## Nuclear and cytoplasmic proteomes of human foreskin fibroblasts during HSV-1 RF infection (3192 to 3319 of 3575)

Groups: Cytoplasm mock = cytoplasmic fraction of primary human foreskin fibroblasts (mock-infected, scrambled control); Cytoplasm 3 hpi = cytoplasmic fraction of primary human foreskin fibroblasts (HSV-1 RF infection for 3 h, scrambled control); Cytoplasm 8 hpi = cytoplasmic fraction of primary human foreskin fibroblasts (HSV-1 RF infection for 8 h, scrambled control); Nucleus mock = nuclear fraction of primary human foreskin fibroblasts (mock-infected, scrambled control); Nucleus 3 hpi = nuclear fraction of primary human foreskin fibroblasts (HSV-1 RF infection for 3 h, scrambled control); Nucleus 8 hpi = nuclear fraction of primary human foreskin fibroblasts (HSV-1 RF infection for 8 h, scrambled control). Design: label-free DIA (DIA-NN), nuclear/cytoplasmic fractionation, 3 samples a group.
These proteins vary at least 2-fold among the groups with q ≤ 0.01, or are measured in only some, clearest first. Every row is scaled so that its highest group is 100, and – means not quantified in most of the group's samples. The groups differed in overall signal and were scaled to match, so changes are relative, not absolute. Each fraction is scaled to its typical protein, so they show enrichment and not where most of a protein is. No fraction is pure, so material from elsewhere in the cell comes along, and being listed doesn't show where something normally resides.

- ZNF592: Cytoplasm mock = –, Cytoplasm 3 hpi = –, Cytoplasm 8 hpi = –, Nucleus mock = 82, Nucleus 3 hpi = 100, Nucleus 8 hpi = 55
- SEC22A: Cytoplasm mock = 49, Cytoplasm 3 hpi = 47, Cytoplasm 8 hpi = 46, Nucleus mock = 100, Nucleus 3 hpi = 81, Nucleus 8 hpi = 72
- FMNL3: Cytoplasm mock = 48, Cytoplasm 3 hpi = 52, Cytoplasm 8 hpi = 50, Nucleus mock = 83, Nucleus 3 hpi = 100, Nucleus 8 hpi = 87
- GEMIN5: Cytoplasm mock = 84, Cytoplasm 3 hpi = 83, Cytoplasm 8 hpi = 100, Nucleus mock = 47, Nucleus 3 hpi = –, Nucleus 8 hpi = –
- PSEN1/PSEN2: Cytoplasm mock = 53, Cytoplasm 3 hpi = 45, Cytoplasm 8 hpi = 71, Nucleus mock = 91, Nucleus 3 hpi = 82, Nucleus 8 hpi = 100
- CHEK1: Cytoplasm mock = 100, Cytoplasm 3 hpi = 46, Cytoplasm 8 hpi = –, Nucleus mock = –, Nucleus 3 hpi = –, Nucleus 8 hpi = –
- RUNX1: Cytoplasm mock = 100, Cytoplasm 3 hpi = 63, Cytoplasm 8 hpi = 55, Nucleus mock = 68, Nucleus 3 hpi = 81, Nucleus 8 hpi = 47
- CCNC: Cytoplasm mock = –, Cytoplasm 3 hpi = –, Cytoplasm 8 hpi = –, Nucleus mock = 78, Nucleus 3 hpi = 100, Nucleus 8 hpi = 73
- RMDN2: Cytoplasm mock = –, Cytoplasm 3 hpi = –, Cytoplasm 8 hpi = –, Nucleus mock = 73, Nucleus 3 hpi = 76, Nucleus 8 hpi = 100
- CYC1: Cytoplasm mock = 94, Cytoplasm 3 hpi = 96, Cytoplasm 8 hpi = 100, Nucleus mock = 46, Nucleus 3 hpi = 59, Nucleus 8 hpi = 69
- BLMH: Cytoplasm mock = 81, Cytoplasm 3 hpi = 90, Cytoplasm 8 hpi = 100, Nucleus mock = 54, Nucleus 3 hpi = –, Nucleus 8 hpi = –
- RBM12: Cytoplasm mock = 97, Cytoplasm 3 hpi = 100, Cytoplasm 8 hpi = 97, Nucleus mock = –, Nucleus 3 hpi = –, Nucleus 8 hpi = 65
- POLD3: Cytoplasm mock = 100, Cytoplasm 3 hpi = 48, Cytoplasm 8 hpi = 50, Nucleus mock = –, Nucleus 3 hpi = –, Nucleus 8 hpi = –
- KIF2A: Cytoplasm mock = 99, Cytoplasm 3 hpi = 100, Cytoplasm 8 hpi = 92, Nucleus mock = 50, Nucleus 3 hpi = 65, Nucleus 8 hpi = 87
- NEGR1: Cytoplasm mock = –, Cytoplasm 3 hpi = –, Cytoplasm 8 hpi = –, Nucleus mock = 100, Nucleus 3 hpi = 39, Nucleus 8 hpi = 92
- PHLDA3: Cytoplasm mock = 60, Cytoplasm 3 hpi = 64, Cytoplasm 8 hpi = 49, Nucleus mock = –, Nucleus 3 hpi = –, Nucleus 8 hpi = 100
- TAF6L: Cytoplasm mock = –, Cytoplasm 3 hpi = –, Cytoplasm 8 hpi = –, Nucleus mock = 91, Nucleus 3 hpi = 100, Nucleus 8 hpi = 47
- NUMBL: Cytoplasm mock = 89, Cytoplasm 3 hpi = 100, Cytoplasm 8 hpi = 99, Nucleus mock = 33, Nucleus 3 hpi = –, Nucleus 8 hpi = 40
- IL6ST: Cytoplasm mock = 78, Cytoplasm 3 hpi = 47, Cytoplasm 8 hpi = –, Nucleus mock = 100, Nucleus 3 hpi = –, Nucleus 8 hpi = –
- FAM120B: Cytoplasm mock = 53, Cytoplasm 3 hpi = 46, Cytoplasm 8 hpi = 56, Nucleus mock = 91, Nucleus 3 hpi = 100, Nucleus 8 hpi = 61
- FBXO44: Cytoplasm mock = 93, Cytoplasm 3 hpi = 81, Cytoplasm 8 hpi = 100, Nucleus mock = –, Nucleus 3 hpi = 46, Nucleus 8 hpi = 54
- SAP30L: Cytoplasm mock = –, Cytoplasm 3 hpi = –, Cytoplasm 8 hpi = –, Nucleus mock = 90, Nucleus 3 hpi = 100, Nucleus 8 hpi = 54
- BRMS1L: Cytoplasm mock = –, Cytoplasm 3 hpi = –, Cytoplasm 8 hpi = –, Nucleus mock = 100, Nucleus 3 hpi = 90, Nucleus 8 hpi = 49
- TXLNA: Cytoplasm mock = 90, Cytoplasm 3 hpi = 100, Cytoplasm 8 hpi = 63, Nucleus mock = –, Nucleus 3 hpi = –, Nucleus 8 hpi = –
- RPL19: Cytoplasm mock = 87, Cytoplasm 3 hpi = 70, Cytoplasm 8 hpi = 97, Nucleus mock = 100, Nucleus 3 hpi = 68, Nucleus 8 hpi = 49
- LACTB: Cytoplasm mock = 91, Cytoplasm 3 hpi = 100, Cytoplasm 8 hpi = 96, Nucleus mock = 60, Nucleus 3 hpi = 50, Nucleus 8 hpi = 62
- NDUFA3: Cytoplasm mock = 49, Cytoplasm 3 hpi = 100, Cytoplasm 8 hpi = 82, Nucleus mock = –, Nucleus 3 hpi = –, Nucleus 8 hpi = –
- ARHGAP5: Cytoplasm mock = 92, Cytoplasm 3 hpi = 100, Cytoplasm 8 hpi = 90, Nucleus mock = 49, Nucleus 3 hpi = 73, Nucleus 8 hpi = 53
- RAB6D/RAB6C: Cytoplasm mock = 81, Cytoplasm 3 hpi = 100, Cytoplasm 8 hpi = 87, Nucleus mock = 50, Nucleus 3 hpi = 71, Nucleus 8 hpi = –
- PPP1R14B: Cytoplasm mock = 100, Cytoplasm 3 hpi = 66, Cytoplasm 8 hpi = 91, Nucleus mock = –, Nucleus 3 hpi = –, Nucleus 8 hpi = –
- PHF20L1: Cytoplasm mock = –, Cytoplasm 3 hpi = 100, Cytoplasm 8 hpi = –, Nucleus mock = 52, Nucleus 3 hpi = 53, Nucleus 8 hpi = 48
- ZNF800: Cytoplasm mock = –, Cytoplasm 3 hpi = –, Cytoplasm 8 hpi = –, Nucleus mock = 100, Nucleus 3 hpi = 91, Nucleus 8 hpi = 60
- AMOTL1: Cytoplasm mock = –, Cytoplasm 3 hpi = –, Cytoplasm 8 hpi = –, Nucleus mock = 100, Nucleus 3 hpi = 67, Nucleus 8 hpi = 58
- C5orf24: Cytoplasm mock = –, Cytoplasm 3 hpi = –, Cytoplasm 8 hpi = –, Nucleus mock = 100, Nucleus 3 hpi = 92, Nucleus 8 hpi = 71
- CENPC: Cytoplasm mock = –, Cytoplasm 3 hpi = –, Cytoplasm 8 hpi = –, Nucleus mock = 77, Nucleus 3 hpi = 100, Nucleus 8 hpi = 95
- ADGB: Cytoplasm mock = 100, Cytoplasm 3 hpi = 61, Cytoplasm 8 hpi = –, Nucleus mock = 56, Nucleus 3 hpi = 49, Nucleus 8 hpi = 73
- MCM3AP: Cytoplasm mock = –, Cytoplasm 3 hpi = –, Cytoplasm 8 hpi = –, Nucleus mock = 79, Nucleus 3 hpi = 85, Nucleus 8 hpi = 100
- TAF1: Cytoplasm mock = –, Cytoplasm 3 hpi = –, Cytoplasm 8 hpi = –, Nucleus mock = 80, Nucleus 3 hpi = 85, Nucleus 8 hpi = 100
- NF1: Cytoplasm mock = 61, Cytoplasm 3 hpi = 58, Cytoplasm 8 hpi = 66, Nucleus mock = –, Nucleus 3 hpi = 100, Nucleus 8 hpi = –
- FANCI: Cytoplasm mock = 100, Cytoplasm 3 hpi = –, Cytoplasm 8 hpi = –, Nucleus mock = 56, Nucleus 3 hpi = 61, Nucleus 8 hpi = 67
- TIPRL: Cytoplasm mock = 81, Cytoplasm 3 hpi = 100, Cytoplasm 8 hpi = 71, Nucleus mock = –, Nucleus 3 hpi = –, Nucleus 8 hpi = –
- HMG20A: Cytoplasm mock = –, Cytoplasm 3 hpi = –, Cytoplasm 8 hpi = –, Nucleus mock = 96, Nucleus 3 hpi = 100, Nucleus 8 hpi = 59
- CARS2: Cytoplasm mock = 93, Cytoplasm 3 hpi = 88, Cytoplasm 8 hpi = 100, Nucleus mock = 32, Nucleus 3 hpi = 70, Nucleus 8 hpi = –
- PLD2: Cytoplasm mock = –, Cytoplasm 3 hpi = –, Cytoplasm 8 hpi = –, Nucleus mock = 80, Nucleus 3 hpi = 100, Nucleus 8 hpi = 59
- PPHLN1: Cytoplasm mock = –, Cytoplasm 3 hpi = –, Cytoplasm 8 hpi = –, Nucleus mock = 100, Nucleus 3 hpi = 100, Nucleus 8 hpi = 77
- MED27: Cytoplasm mock = –, Cytoplasm 3 hpi = –, Cytoplasm 8 hpi = –, Nucleus mock = 76, Nucleus 3 hpi = 100, Nucleus 8 hpi = 72
- F13A1: Cytoplasm mock = –, Cytoplasm 3 hpi = –, Cytoplasm 8 hpi = –, Nucleus mock = 50, Nucleus 3 hpi = 41, Nucleus 8 hpi = 100
- PGS1: Cytoplasm mock = 58, Cytoplasm 3 hpi = 70, Cytoplasm 8 hpi = –, Nucleus mock = 54, Nucleus 3 hpi = 61, Nucleus 8 hpi = 100
- PDCD5: Cytoplasm mock = 78, Cytoplasm 3 hpi = 98, Cytoplasm 8 hpi = 100, Nucleus mock = –, Nucleus 3 hpi = –, Nucleus 8 hpi = –
- TTF1: Cytoplasm mock = –, Cytoplasm 3 hpi = –, Cytoplasm 8 hpi = –, Nucleus mock = 88, Nucleus 3 hpi = 100, Nucleus 8 hpi = 64
- C18orf21: Cytoplasm mock = –, Cytoplasm 3 hpi = –, Cytoplasm 8 hpi = –, Nucleus mock = 100, Nucleus 3 hpi = 60, Nucleus 8 hpi = 47
- DDX31: Cytoplasm mock = –, Cytoplasm 3 hpi = –, Cytoplasm 8 hpi = –, Nucleus mock = 93, Nucleus 3 hpi = 100, Nucleus 8 hpi = 64
- RRP7A: Cytoplasm mock = –, Cytoplasm 3 hpi = –, Cytoplasm 8 hpi = –, Nucleus mock = 84, Nucleus 3 hpi = 100, Nucleus 8 hpi = 91
- PXMP4: Cytoplasm mock = 100, Cytoplasm 3 hpi = –, Cytoplasm 8 hpi = –, Nucleus mock = 48, Nucleus 3 hpi = 48, Nucleus 8 hpi = 59
- ATP5ME: Cytoplasm mock = 78, Cytoplasm 3 hpi = 100, Cytoplasm 8 hpi = 76, Nucleus mock = –, Nucleus 3 hpi = –, Nucleus 8 hpi = –
- PAWR: Cytoplasm mock = 73, Cytoplasm 3 hpi = 100, Cytoplasm 8 hpi = 80, Nucleus mock = –, Nucleus 3 hpi = –, Nucleus 8 hpi = –
- BRD7: Cytoplasm mock = –, Cytoplasm 3 hpi = –, Cytoplasm 8 hpi = –, Nucleus mock = 84, Nucleus 3 hpi = 100, Nucleus 8 hpi = 59
- NCEH1: Cytoplasm mock = 91, Cytoplasm 3 hpi = 82, Cytoplasm 8 hpi = 100, Nucleus mock = 65, Nucleus 3 hpi = –, Nucleus 8 hpi = –
- ADCY3: Cytoplasm mock = 51, Cytoplasm 3 hpi = –, Cytoplasm 8 hpi = –, Nucleus mock = 100, Nucleus 3 hpi = 95, Nucleus 8 hpi = –
- NEPRO: Cytoplasm mock = –, Cytoplasm 3 hpi = –, Cytoplasm 8 hpi = –, Nucleus mock = 84, Nucleus 3 hpi = 100, Nucleus 8 hpi = 65
- ATP5F1E/ATP5F1EP2: Cytoplasm mock = 100, Cytoplasm 3 hpi = 74, Cytoplasm 8 hpi = 100, Nucleus mock = –, Nucleus 3 hpi = –, Nucleus 8 hpi = –
- EEPD1: Cytoplasm mock = –, Cytoplasm 3 hpi = –, Cytoplasm 8 hpi = –, Nucleus mock = 82, Nucleus 3 hpi = 97, Nucleus 8 hpi = 100
- TRAPPC4: Cytoplasm mock = 100, Cytoplasm 3 hpi = 95, Cytoplasm 8 hpi = 90, Nucleus mock = 56, Nucleus 3 hpi = –, Nucleus 8 hpi = 40
- CHAF1A: Cytoplasm mock = –, Cytoplasm 3 hpi = –, Cytoplasm 8 hpi = –, Nucleus mock = 91, Nucleus 3 hpi = 75, Nucleus 8 hpi = 100
- HDAC7: Cytoplasm mock = 62, Cytoplasm 3 hpi = 53, Cytoplasm 8 hpi = 59, Nucleus mock = –, Nucleus 3 hpi = 100, Nucleus 8 hpi = –
- PAG1: Cytoplasm mock = –, Cytoplasm 3 hpi = –, Cytoplasm 8 hpi = –, Nucleus mock = 93, Nucleus 3 hpi = 64, Nucleus 8 hpi = 100
- RPF1: Cytoplasm mock = –, Cytoplasm 3 hpi = –, Cytoplasm 8 hpi = –, Nucleus mock = 87, Nucleus 3 hpi = 100, Nucleus 8 hpi = 80
- CHCHD6: Cytoplasm mock = –, Cytoplasm 3 hpi = –, Cytoplasm 8 hpi = –, Nucleus mock = 65, Nucleus 3 hpi = 80, Nucleus 8 hpi = 100
- SPIN1: Cytoplasm mock = 58, Cytoplasm 3 hpi = 60, Cytoplasm 8 hpi = 51, Nucleus mock = 96, Nucleus 3 hpi = 100, Nucleus 8 hpi = –
- HIBCH: Cytoplasm mock = 100, Cytoplasm 3 hpi = 83, Cytoplasm 8 hpi = 98, Nucleus mock = –, Nucleus 3 hpi = –, Nucleus 8 hpi = –
- ECH1: Cytoplasm mock = 96, Cytoplasm 3 hpi = 81, Cytoplasm 8 hpi = 100, Nucleus mock = –, Nucleus 3 hpi = –, Nucleus 8 hpi = –
- PFDN5: Cytoplasm mock = 54, Cytoplasm 3 hpi = 100, Cytoplasm 8 hpi = 68, Nucleus mock = –, Nucleus 3 hpi = –, Nucleus 8 hpi = –
- SASH1: Cytoplasm mock = 76, Cytoplasm 3 hpi = 76, Cytoplasm 8 hpi = 100, Nucleus mock = –, Nucleus 3 hpi = –, Nucleus 8 hpi = 30
- ITPA: Cytoplasm mock = 28, Cytoplasm 3 hpi = 31, Cytoplasm 8 hpi = 33, Nucleus mock = –, Nucleus 3 hpi = 65, Nucleus 8 hpi = 100
- INO80C: Cytoplasm mock = –, Cytoplasm 3 hpi = –, Cytoplasm 8 hpi = –, Nucleus mock = 85, Nucleus 3 hpi = 100, Nucleus 8 hpi = 75
- TAF8: Cytoplasm mock = –, Cytoplasm 3 hpi = –, Cytoplasm 8 hpi = –, Nucleus mock = 69, Nucleus 3 hpi = 100, Nucleus 8 hpi = 78
- PHLDA2: Cytoplasm mock = 78, Cytoplasm 3 hpi = 100, Cytoplasm 8 hpi = 83, Nucleus mock = –, Nucleus 3 hpi = –, Nucleus 8 hpi = –
- POFUT2: Cytoplasm mock = 96, Cytoplasm 3 hpi = 84, Cytoplasm 8 hpi = 100, Nucleus mock = –, Nucleus 3 hpi = –, Nucleus 8 hpi = –
- PPP6C: Cytoplasm mock = 100, Cytoplasm 3 hpi = 79, Cytoplasm 8 hpi = 93, Nucleus mock = –, Nucleus 3 hpi = –, Nucleus 8 hpi = –
- CTSC: Cytoplasm mock = 100, Cytoplasm 3 hpi = 80, Cytoplasm 8 hpi = 90, Nucleus mock = –, Nucleus 3 hpi = –, Nucleus 8 hpi = –
- PLGRKT: Cytoplasm mock = –, Cytoplasm 3 hpi = –, Cytoplasm 8 hpi = –, Nucleus mock = 47, Nucleus 3 hpi = 52, Nucleus 8 hpi = 100
- PRDM2: Cytoplasm mock = –, Cytoplasm 3 hpi = –, Cytoplasm 8 hpi = –, Nucleus mock = 85, Nucleus 3 hpi = 100, Nucleus 8 hpi = 60
- URB2: Cytoplasm mock = –, Cytoplasm 3 hpi = –, Cytoplasm 8 hpi = –, Nucleus mock = 93, Nucleus 3 hpi = 100, Nucleus 8 hpi = 86
- ZMYND11: Cytoplasm mock = –, Cytoplasm 3 hpi = –, Cytoplasm 8 hpi = –, Nucleus mock = 100, Nucleus 3 hpi = 89, Nucleus 8 hpi = 69
- ENSA: Cytoplasm mock = 61, Cytoplasm 3 hpi = 100, Cytoplasm 8 hpi = 59, Nucleus mock = –, Nucleus 3 hpi = –, Nucleus 8 hpi = –
- PYCARD: Cytoplasm mock = 83, Cytoplasm 3 hpi = 100, Cytoplasm 8 hpi = 99, Nucleus mock = –, Nucleus 3 hpi = –, Nucleus 8 hpi = –
- DAP: Cytoplasm mock = 62, Cytoplasm 3 hpi = 95, Cytoplasm 8 hpi = 100, Nucleus mock = –, Nucleus 3 hpi = –, Nucleus 8 hpi = –
- SNX15: Cytoplasm mock = 100, Cytoplasm 3 hpi = 84, Cytoplasm 8 hpi = 78, Nucleus mock = –, Nucleus 3 hpi = –, Nucleus 8 hpi = –
- MOB1B/MOB1A: Cytoplasm mock = 100, Cytoplasm 3 hpi = 83, Cytoplasm 8 hpi = 77, Nucleus mock = –, Nucleus 3 hpi = –, Nucleus 8 hpi = –
- TCF20: Cytoplasm mock = –, Cytoplasm 3 hpi = –, Cytoplasm 8 hpi = –, Nucleus mock = 83, Nucleus 3 hpi = 100, Nucleus 8 hpi = 65
- TIGAR: Cytoplasm mock = 100, Cytoplasm 3 hpi = 87, Cytoplasm 8 hpi = 100, Nucleus mock = –, Nucleus 3 hpi = –, Nucleus 8 hpi = –
- HDGFL3: Cytoplasm mock = 64, Cytoplasm 3 hpi = 73, Cytoplasm 8 hpi = 64, Nucleus mock = 100, Nucleus 3 hpi = –, Nucleus 8 hpi = 93
- KHDRBS3: Cytoplasm mock = –, Cytoplasm 3 hpi = –, Cytoplasm 8 hpi = –, Nucleus mock = 86, Nucleus 3 hpi = 100, Nucleus 8 hpi = 95
- NASP: Cytoplasm mock = 94, Cytoplasm 3 hpi = 93, Cytoplasm 8 hpi = 100, Nucleus mock = –, Nucleus 3 hpi = –, Nucleus 8 hpi = 52
- ADSL: Cytoplasm mock = 95, Cytoplasm 3 hpi = 85, Cytoplasm 8 hpi = 100, Nucleus mock = –, Nucleus 3 hpi = –, Nucleus 8 hpi = –
- ABHD14B: Cytoplasm mock = 90, Cytoplasm 3 hpi = 87, Cytoplasm 8 hpi = 100, Nucleus mock = –, Nucleus 3 hpi = –, Nucleus 8 hpi = –
- NOM1: Cytoplasm mock = –, Cytoplasm 3 hpi = –, Cytoplasm 8 hpi = –, Nucleus mock = 99, Nucleus 3 hpi = 100, Nucleus 8 hpi = 87
- CNPY4: Cytoplasm mock = 87, Cytoplasm 3 hpi = 95, Cytoplasm 8 hpi = 100, Nucleus mock = –, Nucleus 3 hpi = –, Nucleus 8 hpi = –
- SURF6: Cytoplasm mock = –, Cytoplasm 3 hpi = –, Cytoplasm 8 hpi = –, Nucleus mock = 100, Nucleus 3 hpi = 94, Nucleus 8 hpi = 74
- KIDINS220: Cytoplasm mock = –, Cytoplasm 3 hpi = –, Cytoplasm 8 hpi = –, Nucleus mock = 85, Nucleus 3 hpi = 96, Nucleus 8 hpi = 100
- RIPK1: Cytoplasm mock = 85, Cytoplasm 3 hpi = 87, Cytoplasm 8 hpi = 100, Nucleus mock = –, Nucleus 3 hpi = –, Nucleus 8 hpi = –
- CMSS1: Cytoplasm mock = –, Cytoplasm 3 hpi = –, Cytoplasm 8 hpi = –, Nucleus mock = 88, Nucleus 3 hpi = 100, Nucleus 8 hpi = 96
- DBI: Cytoplasm mock = 57, Cytoplasm 3 hpi = 100, Cytoplasm 8 hpi = 81, Nucleus mock = –, Nucleus 3 hpi = –, Nucleus 8 hpi = –
- POM121C/POM121: Cytoplasm mock = –, Cytoplasm 3 hpi = –, Cytoplasm 8 hpi = –, Nucleus mock = 87, Nucleus 3 hpi = 100, Nucleus 8 hpi = 100
- HDAC3: Cytoplasm mock = –, Cytoplasm 3 hpi = –, Cytoplasm 8 hpi = –, Nucleus mock = 80, Nucleus 3 hpi = 100, Nucleus 8 hpi = –
- HIRA: Cytoplasm mock = –, Cytoplasm 3 hpi = –, Cytoplasm 8 hpi = –, Nucleus mock = 95, Nucleus 3 hpi = 100, Nucleus 8 hpi = 81
- SAFB2: Cytoplasm mock = –, Cytoplasm 3 hpi = –, Cytoplasm 8 hpi = –, Nucleus mock = 98, Nucleus 3 hpi = 81, Nucleus 8 hpi = 100
- STRBP: Cytoplasm mock = –, Cytoplasm 3 hpi = –, Cytoplasm 8 hpi = –, Nucleus mock = 95, Nucleus 3 hpi = 100, Nucleus 8 hpi = 70
- CD274: Cytoplasm mock = –, Cytoplasm 3 hpi = –, Cytoplasm 8 hpi = 65, Nucleus mock = 72, Nucleus 3 hpi = 100, Nucleus 8 hpi = 70
- PSMG2: Cytoplasm mock = 91, Cytoplasm 3 hpi = 92, Cytoplasm 8 hpi = 100, Nucleus mock = –, Nucleus 3 hpi = 51, Nucleus 8 hpi = –
- DDT: Cytoplasm mock = 100, Cytoplasm 3 hpi = 86, Cytoplasm 8 hpi = 89, Nucleus mock = –, Nucleus 3 hpi = –, Nucleus 8 hpi = –
- TAF12: Cytoplasm mock = –, Cytoplasm 3 hpi = –, Cytoplasm 8 hpi = –, Nucleus mock = 100, Nucleus 3 hpi = 89, Nucleus 8 hpi = 86
- ABHD10: Cytoplasm mock = 78, Cytoplasm 3 hpi = 82, Cytoplasm 8 hpi = 100, Nucleus mock = –, Nucleus 3 hpi = –, Nucleus 8 hpi = –
- MED8: Cytoplasm mock = –, Cytoplasm 3 hpi = –, Cytoplasm 8 hpi = –, Nucleus mock = 100, Nucleus 3 hpi = 99, Nucleus 8 hpi = 82
- FSAF1: Cytoplasm mock = –, Cytoplasm 3 hpi = –, Cytoplasm 8 hpi = –, Nucleus mock = 100, Nucleus 3 hpi = 83, Nucleus 8 hpi = 75
- PDLIM2: Cytoplasm mock = 84, Cytoplasm 3 hpi = 100, Cytoplasm 8 hpi = 86, Nucleus mock = –, Nucleus 3 hpi = –, Nucleus 8 hpi = –
- AKR1C2: Cytoplasm mock = 88, Cytoplasm 3 hpi = 93, Cytoplasm 8 hpi = 100, Nucleus mock = –, Nucleus 3 hpi = –, Nucleus 8 hpi = –
- POM121: Cytoplasm mock = –, Cytoplasm 3 hpi = –, Cytoplasm 8 hpi = –, Nucleus mock = 68, Nucleus 3 hpi = 83, Nucleus 8 hpi = 100
- POM121B/POM121C/POM121: Cytoplasm mock = –, Cytoplasm 3 hpi = –, Cytoplasm 8 hpi = –, Nucleus mock = 67, Nucleus 3 hpi = 90, Nucleus 8 hpi = 100
- NDUFAF1: Cytoplasm mock = 90, Cytoplasm 3 hpi = 100, Cytoplasm 8 hpi = 49, Nucleus mock = –, Nucleus 3 hpi = –, Nucleus 8 hpi = –
- CYB5A: Cytoplasm mock = 82, Cytoplasm 3 hpi = 100, Cytoplasm 8 hpi = 82, Nucleus mock = –, Nucleus 3 hpi = –, Nucleus 8 hpi = –
- RPS19BP1: Cytoplasm mock = –, Cytoplasm 3 hpi = –, Cytoplasm 8 hpi = –, Nucleus mock = 100, Nucleus 3 hpi = 85, Nucleus 8 hpi = 89
- MTX3: Cytoplasm mock = –, Cytoplasm 3 hpi = –, Cytoplasm 8 hpi = –, Nucleus mock = 79, Nucleus 3 hpi = 83, Nucleus 8 hpi = 100
- ZNF644: Cytoplasm mock = –, Cytoplasm 3 hpi = –, Cytoplasm 8 hpi = –, Nucleus mock = 100, Nucleus 3 hpi = 89, Nucleus 8 hpi = 67
- INO80E: Cytoplasm mock = –, Cytoplasm 3 hpi = –, Cytoplasm 8 hpi = –, Nucleus mock = 84, Nucleus 3 hpi = 100, Nucleus 8 hpi = 61
- TAF3: Cytoplasm mock = –, Cytoplasm 3 hpi = –, Cytoplasm 8 hpi = –, Nucleus mock = 84, Nucleus 3 hpi = 81, Nucleus 8 hpi = 100
- HAGH: Cytoplasm mock = 89, Cytoplasm 3 hpi = 100, Cytoplasm 8 hpi = 93, Nucleus mock = –, Nucleus 3 hpi = –, Nucleus 8 hpi = –
- CALHM5: Cytoplasm mock = –, Cytoplasm 3 hpi = –, Cytoplasm 8 hpi = –, Nucleus mock = 88, Nucleus 3 hpi = 100, Nucleus 8 hpi = 95